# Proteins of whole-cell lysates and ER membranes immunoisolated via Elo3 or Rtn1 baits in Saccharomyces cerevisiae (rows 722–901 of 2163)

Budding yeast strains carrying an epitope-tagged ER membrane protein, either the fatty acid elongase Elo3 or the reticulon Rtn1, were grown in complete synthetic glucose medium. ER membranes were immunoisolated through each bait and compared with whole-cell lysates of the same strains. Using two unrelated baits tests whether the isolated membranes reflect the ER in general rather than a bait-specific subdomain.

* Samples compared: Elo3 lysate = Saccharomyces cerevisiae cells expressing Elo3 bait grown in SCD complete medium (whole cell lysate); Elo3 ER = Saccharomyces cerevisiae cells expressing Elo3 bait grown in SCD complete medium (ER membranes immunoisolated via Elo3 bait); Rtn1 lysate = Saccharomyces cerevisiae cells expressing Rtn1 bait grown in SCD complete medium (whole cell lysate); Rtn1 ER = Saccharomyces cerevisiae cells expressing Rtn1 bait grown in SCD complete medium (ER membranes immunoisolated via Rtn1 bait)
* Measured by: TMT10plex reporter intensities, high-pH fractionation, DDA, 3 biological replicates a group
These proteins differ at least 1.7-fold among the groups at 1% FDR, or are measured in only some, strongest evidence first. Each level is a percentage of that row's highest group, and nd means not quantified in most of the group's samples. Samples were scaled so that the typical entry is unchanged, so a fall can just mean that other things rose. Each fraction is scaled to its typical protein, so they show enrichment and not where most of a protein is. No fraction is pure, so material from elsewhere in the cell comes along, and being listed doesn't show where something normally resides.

| Gene | Description | Elo3 lysate | Elo3 ER | Rtn1 lysate | Rtn1 ER |
| --- | --- | --- | --- | --- | --- |
| BMH1 | Protein BMH1 | 100 | 13 | 90 | 21 |
| YBR255C-A | Uncharacterized protein YBR255C-A | 11 | 100 | 13 | 92 |
| GRE3 | NADPH-dependent aldose reductase GRE3 | 97 | 14 | 100 | 13 |
| AXL1 | Putative protease AXL1 | 14 | 98 | 13 | 100 |
| FSF1 | Sideroflexin FSF1 | 13 | 100 | 14 | 94 |
| HXT1 | Low-affinity glucose transporter HXT1 | 8 | 97 | 8 | 100 |
| YHM2 | Citrate/oxoglutarate carrier protein | 12 | 100 | 11 | 83 |
| NTF2 | Nuclear transport factor 2 | 100 | 13 | 97 | 20 |
| HOM6 | Homoserine dehydrogenase | 100 | 13 | 100 | 12 |
| NCP1 | NADPH--cytochrome P450 reductase | 12 | 100 | 11 | 94 |
| YPT7 | Ypt/Rab-type GTPase YPT7 | 11 | 100 | 10 | 88 |
| CBP4 | Assembly factor CBP4 | 15 | 100 | 12 | 87 |
| FET4 | Low-affinity Fe(2+) transport protein | 11 | 100 | 10 | 78 |
| RAX2 | Bud site selection protein RAX2 | 10 | 100 | 11 | 84 |
| GPM1 | Phosphoglycerate mutase 1 | 100 | 15 | 90 | 14 |
| PHB1 | Prohibitin-1 | 17 | 100 | 16 | 79 |
| PNT1 | Pentamidine resistance factor, mitochondrial | 15 | 100 | 16 | 97 |
| RRP9 | Ribosomal RNA-processing protein 9 | 97 | 13 | 100 | 17 |
| COX20 | Cytochrome c oxidase assembly protein COX20, mitochondrial | 15 | 100 | 14 | 75 |
| RCF2 | Respiratory supercomplex factor 2, mitochondrial | 15 | 100 | 15 | 96 |
| TDH2 | Glyceraldehyde-3-phosphate dehydrogenase 2 | 97 | 14 | 100 | 16 |
| ADH1 | Alcohol dehydrogenase 1 | 100 | 16 | 88 | 12 |
| CIT1 | Citrate synthase, mitochondrial | 100 | 16 | 92 | 18 |
| VAC7 | Vacuolar segregation protein 7 | 16 | 90 | 18 | 100 |
| ALT1 | Alanine aminotransferase, mitochondrial | 100 | 19 | 97 | 18 |
| IMG2 | Large ribosomal subunit protein mL49 | 100 | 12 | 98 | 19 |
| LSO2 | Protein LSO2 | 95 | 13 | 100 | 8 |
| BUD21 | U3 small nucleolar RNA-associated protein 16 | 92 | 24 | 100 | 16 |
| HSP12 | 12 kDa heat shock protein | 100 | 9 | 86 | 9 |
| HXT5 | Probable glucose transporter HXT5 | 12 | 94 | 10 | 100 |
| HEM25 | Mitochondrial glycine transporter | 16 | 100 | 14 | 88 |
| EMI2 | Putative glucokinase-2 | 100 | 14 | 87 | 15 |
| YMR315W | Uncharacterized protein YMR315W | 100 | 13 | 100 | 12 |
| PAN5 | 2-dehydropantoate 2-reductase | 99 | 15 | 100 | 21 |
| RPS7B | Small ribosomal subunit protein eS7B | 100 | 12 | 87 | 14 |
| SAM2 | S-adenosylmethionine synthase 2 | 100 | 14 | 98 | 13 |
| NCB2 | Negative cofactor 2 complex subunit beta | 100 | 17 | 72 | 16 |
| PRE7 | Proteasome subunit beta type-6 | 100 | 17 | 98 | 20 |
| PCT1 | Choline-phosphate cytidylyltransferase | 18 | 100 | 19 | 62 |
| CYT2 | Holocytochrome-c1 synthase | 14 | 97 | 14 | 100 |
| ADE6 | Phosphoribosylformylglycinamidine synthase | 100 | 17 | 100 | 19 |
| CNS1 | Hsp70/Hsp90 co-chaperone CNS1 | 100 | 15 | 97 | 18 |
| FET3 | Iron transport multicopper oxidase FET3 | 12 | 100 | 12 | 80 |
| MDL2 | ATP-dependent permease MDL2, mitochondrial | 18 | 100 | 18 | 97 |
| GRX2 | Glutaredoxin-2 | 15 | 100 | 14 | 71 |
| UGO1 | Mitochondrial fusion and transport protein UGO1 | 16 | 98 | 16 | 100 |
| MET13 | Methylenetetrahydrofolate reductase 2 | 100 | 12 | 95 | 16 |
| URA5 | Orotate phosphoribosyltransferase 1 | 100 | 13 | 99 | 14 |
| SCP1 | Transgelin | 100 | 11 | 97 | 12 |
| ASN2 | Asparagine synthetase [glutamine-hydrolyzing] 2 | 100 | 13 | 96 | 14 |
| PLB1 | Lysophospholipase 1 | 12 | 100 | 12 | 71 |
| RRP4 | Exosome complex component RRP4 | 94 | 17 | 100 | 22 |
| MMT2 | Mitochondrial metal transporter 2 | 17 | 100 | 17 | 94 |
| YBL036C | Pyridoxal phosphate homeostasis protein | 100 | 15 | 98 | 12 |
| BSC6 | Bypass of stop codon protein 6 | 16 | 100 | 15 | 87 |
| TOM70 | Mitochondrial import receptor subunit TOM70 | 15 | 100 | 15 | 88 |
| SEN54 | tRNA-splicing endonuclease subunit SEN54 | 16 | 100 | 18 | 97 |
| RPS7A | Small ribosomal subunit protein eS7A | 100 | 11 | 77 | 12 |
| PPT1 | Serine/threonine-protein phosphatase T | 97 | 13 | 100 | 16 |
| STB3 | Protein STB3 | 98 | 17 | 100 | 18 |
| YMC2 | Carrier protein YMC2, mitochondrial | 15 | 100 | 15 | 93 |
| PGM2 | Phosphoglucomutase 2 | 100 | 7 | 82 | 13 |
| UTP18 | U3 small nucleolar RNA-associated protein 18 | 100 | 16 | 100 | 16 |
| MRH1 | Protein MRH1 | 12 | 94 | 12 | 100 |
| LYS9 | Saccharopine dehydrogenase [NADP(+), L-glutamate-forming] | 100 | 19 | 90 | 17 |
| INH1 | F(1)-ATPase inhibitor IF(1), mitochondrial | 100 | 15 | 98 | 17 |
| YML079W | Uncharacterized protein YML079W | 100 | 13 | 88 | 14 |
| RPS16A | Small ribosomal subunit protein uS9A | 100 | 7 | 89 | 14 |
| YCP4 | Flavoprotein-like protein YCP4 | 14 | 100 | 13 | 93 |
| RBK1 | Ribokinase | 100 | 15 | 97 | 15 |
| FRS1 | Phenylalanine--tRNA ligase beta subunit | 100 | 16 | 98 | 16 |
| YIL108W | Putative zinc metalloproteinase YIL108W | 14 | 100 | 16 | 90 |
| ELP2 | Elongator complex protein 2 | 95 | 18 | 100 | 20 |
| FES1 | Hsp70 nucleotide exchange factor FES1 | 100 | 13 | 91 | 15 |
| THO1 | Protein THO1 | 95 | 7 | 100 | 12 |
| PUS1 | tRNA pseudouridine synthase 1 | 97 | 16 | 100 | 12 |
| KRS1 | Lysine--tRNA ligase, cytoplasmic | 100 | 15 | 92 | 19 |
| MIG1 | Regulatory protein MIG1 | 96 | 15 | 100 | 21 |
| SER1 | Phosphoserine aminotransferase | 100 | 17 | 97 | 21 |
| TCD2 | tRNA threonylcarbamoyladenosine dehydratase 2 | 17 | 98 | 16 | 100 |
| POR1 | Non-selective voltage-gated ion channel 1 | 19 | 100 | 17 | 89 |
| MIC10 | MICOS complex subunit MIC10 | 16 | 100 | 18 | 97 |
| CKA1 | Casein kinase II subunit alpha | 99 | 20 | 100 | 21 |
| TOM40 | Mitochondrial import receptor subunit TOM40 | 17 | 100 | 14 | 96 |
| AFG3 | Mitochondrial inner membrane m-AAA protease component YTA10 | 20 | 100 | 20 | 96 |
| SCO1 | Protein SCO1, mitochondrial | 14 | 100 | 14 | 91 |
| BUG1 | Binder of USO1 and GRH1 protein 1 | 100 | 13 | 96 | 11 |
| RHO5 | GTP-binding protein RHO5 | 19 | 100 | 20 | 91 |
| PWP1 | Periodic tryptophan protein 1 | 100 | 17 | 97 | 16 |
| YMC1 | Mitochondrial glycine transporter YMC1 | 14 | 100 | 14 | 82 |
| SEC39 | Protein transport protein SEC39 | 12 | 100 | 12 | 100 |
| VAS1 | Valine--tRNA ligase, mitochondrial | 100 | 17 | 98 | 16 |
| TMA23 | Protein TMA23 | 17 | 80 | 20 | 100 |
| RPL6B | Large ribosomal subunit protein eL6B | 97 | 12 | 100 | 17 |
| MIR1 | Mitochondrial phosphate carrier protein | 16 | 100 | 14 | 78 |
| UTP9 | U3 small nucleolar RNA-associated protein 9 | 96 | 22 | 100 | 18 |
| TIM18 | Mitochondrial import inner membrane translocase subunit TIM18 | 17 | 100 | 16 | 92 |
| GGC1 | Mitochondrial GTP/GDP carrier protein 1 | 19 | 100 | 17 | 98 |
| NUS1 | Dehydrodolichyl diphosphate synthase complex subunit NUS1 | 18 | 96 | 18 | 100 |
| FMP10 | Uncharacterized mitochondrial membrane protein FMP10 | 16 | 100 | 15 | 97 |
| FMP30 | N-acyl-phosphatidylethanolamine-hydrolyzing phospholipase D, mitochondrial | 17 | 100 | 19 | 75 |
| UTP4 | U3 small nucleolar RNA-associated protein 4 | 99 | 20 | 100 | 20 |
| GAS1 | 1,3-beta-glucanosyltransferase GAS1 | 12 | 100 | 11 | 95 |
| QRI1 | UDP-N-acetylglucosamine pyrophosphorylase | 100 | 9 | 96 | 13 |
| TIM54 | Mitochondrial import inner membrane translocase subunit TIM54 | 18 | 100 | 19 | 92 |
| SFA1 | S-(hydroxymethyl)glutathione dehydrogenase | 100 | 19 | 99 | 21 |
| GCV3 | Glycine cleavage system H protein, mitochondrial | 100 | 15 | 85 | 15 |
| CYS4 | Cystathionine beta-synthase | 100 | 12 | 94 | 12 |
| MDM38 | Mitochondrial distribution and morphology protein 38 | 19 | 100 | 19 | 95 |
| RBL2 | Tubulin-specific chaperone A | 100 | 15 | 97 | 13 |
| FSH1 | Family of serine hydrolases 1 | 100 | 8 | 86 | 17 |
| ADE1 | Phosphoribosylaminoimidazole-succinocarboxamide synthase | 100 | 10 | 93 | 16 |
| ALD4 | Potassium-activated aldehyde dehydrogenase, mitochondrial | 100 | 19 | 89 | 20 |
| TIF11 | Eukaryotic translation initiation factor 1A | 100 | nd | 99 | 10 |
| CDC60 | Leucine--tRNA ligase, cytoplasmic | 100 | 19 | 99 | 21 |
| ACO1 | Aconitate hydratase, mitochondrial | 100 | 17 | 99 | 19 |
| PRD1 | Saccharolysin | 100 | 18 | 97 | 20 |
| TDH3 | Glyceraldehyde-3-phosphate dehydrogenase 3 | 96 | 17 | 100 | 13 |
| NAT2 | Putative N-terminal acetyltransferase 2 | 15 | 100 | 16 | 97 |
| VMA6 | V-type proton ATPase subunit d | 13 | 100 | 13 | 73 |
| ENO2 | Enolase 2 | 100 | 15 | 92 | 15 |
| COX9 | Cytochrome c oxidase subunit 9, mitochondrial | 12 | 100 | 12 | 76 |
| KES1 | Oxysterol-binding protein homolog 4 | 99 | 14 | 100 | 15 |
| FMP52 | Protein FMP52, mitochondrial | 19 | 100 | 19 | 82 |
| COX11 | Cytochrome c oxidase assembly protein COX11, mitochondrial | 17 | 97 | 18 | 100 |
| SUC2 | Invertase 2 | 98 | 19 | 100 | 17 |
| ARC1 | tRNA-aminoacylation cofactor ARC1 | 100 | 18 | 95 | 18 |
| AAC3 | ADP,ATP carrier protein 3 | 16 | 100 | 17 | 96 |
| HRB1 | Serine/arginine (SR)-type shuttling mRNA binding protein HRB1 | 100 | 25 | 96 | 21 |
| DAK1 | Dihydroxyacetone kinase 1 | 100 | 14 | 98 | 18 |
| OTU2 | OTU domain-containing protein 2 | 99 | 19 | 100 | 21 |
| ISN1 | IMP-specific 5'-nucleotidase 1 | 100 | 20 | 96 | 21 |
| LIA1 | Deoxyhypusine hydroxylase | 100 | 17 | 96 | 21 |
| YRA2 | RNA annealing protein YRA2 | 100 | 13 | 99 | 17 |
| ADE3 | C-1-tetrahydrofolate synthase, cytoplasmic | 100 | 19 | 97 | 23 |
| RPL24A | Large ribosomal subunit protein eL24A | 20 | 88 | 18 | 100 |
| ARX1 | Probable metalloprotease ARX1 | 95 | 19 | 100 | 24 |
| GAS5 | 1,3-beta-glucanosyltransferase GAS5 | 13 | 100 | 13 | 96 |
| ENT5 | Epsin-5 | 100 | 18 | 95 | 27 |
| SGT2 | Small glutamine-rich tetratricopeptide repeat-containing protein 2 | 100 | 12 | 88 | 11 |
| CWP1 | Cell wall protein CWP1 | 20 | 100 | 18 | 87 |
| PUT2 | Delta-1-pyrroline-5-carboxylate dehydrogenase, mitochondrial | 100 | 20 | 97 | 22 |
| MRPL1 | Large ribosomal subunit protein uL1m | 95 | 15 | 100 | 15 |
| KGD1 | 2-oxoglutarate dehydrogenase, mitochondrial | 100 | 19 | 100 | 23 |
| THP2 | THO complex subunit THP2 | 100 | 11 | 78 | 2 |
| PAM17 | Presequence translocated-associated motor subunit PAM17, mitochondrial | 18 | 100 | 17 | 94 |
| YJR142W | Uncharacterized protein YJR142W | 100 | 29 | 98 | 21 |
| ROT2 | Glucosidase 2 subunit alpha | 15 | 100 | 15 | 81 |
| PCP1 | Rhomboid protein 1, mitochondrial | 20 | 100 | 20 | 98 |
| HPA3 | D-amino-acid N-acetyltransferase HPA3 | 91 | 18 | 100 | 19 |
| LAP2 | Leucine aminopeptidase 2 | 99 | 16 | 100 | 19 |
| PHM7 | Phosphate metabolism protein 7 | 15 | 100 | 14 | 100 |
| GIS2 | Zinc finger protein GIS2 | 93 | 11 | 100 | 16 |
| TOA1 | Transcription initiation factor IIA large subunit | 100 | 21 | 97 | 20 |
| ADE17 | Bifunctional purine biosynthesis protein ADE17 | 100 | 17 | 95 | 19 |
| PUN1 | Protein PUN1 | 13 | 100 | 13 | 98 |
| GCV2 | Glycine dehydrogenase (decarboxylating), mitochondrial | 100 | 21 | 98 | 23 |
| DEF1 | RNA polymerase II degradation factor 1 | 100 | 23 | 93 | 21 |
| GPP1 | Glycerol-1-phosphate phosphohydrolase 1 | 94 | 16 | 100 | 14 |
| HTB2 | Histone H2B.2 | 92 | 23 | 100 | 15 |
| IMD3 | Inosine-5'-monophosphate dehydrogenase 3 | 100 | 17 | 93 | 16 |
| AIM19 | Altered inheritance of mitochondria protein 19, mitochondrial | 18 | 95 | 18 | 100 |
| ARG3 | Ornithine carbamoyltransferase | 100 | 15 | 89 | 18 |
| COF1 | Cofilin | 100 | 17 | 96 | 16 |
| CAF16 | CCR4-associated factor 16 | 100 | 21 | 98 | 23 |
| YNL095C | Uncharacterized transporter YNL095C | 19 | 100 | 19 | 100 |
| ERG13 | Hydroxymethylglutaryl-CoA synthase | 100 | 25 | 93 | 17 |
| ECM1 | Shuttling pre-60S factor ECM1 | 100 | 18 | 94 | 14 |
| RPS19A | Small ribosomal subunit protein eS19A | 100 | 19 | 77 | 18 |
| RAS1 | Ras-like protein 1 | 14 | 100 | 13 | 91 |
| FMP25 | Protein FMP25, mitochondrial | 20 | 100 | 21 | 96 |
| ODC2 | Mitochondrial 2-oxodicarboxylate carrier 2 | 15 | 100 | 17 | 80 |
| BMH2 | Protein BMH2 | 100 | 20 | 97 | 24 |
| POB3 | FACT complex subunit POB3 | 100 | 18 | 95 | 22 |
| IDI1 | Isopentenyl-diphosphate delta-isomerase | 100 | 16 | 79 | 19 |
| TPO4 | Polyamine transporter 4 | 13 | 92 | 14 | 100 |
| TMC1 | AN1-type zinc finger protein TMC1 | 98 | 26 | 100 | 18 |
| CTP1 | Tricarboxylate transport protein | 14 | 100 | 16 | 95 |
| ERB1 | Ribosome biogenesis protein ERB1 | 98 | 22 | 100 | 22 |
| TRM8 | tRNA (guanine-N(7)-)-methyltransferase | 96 | 20 | 100 | 24 |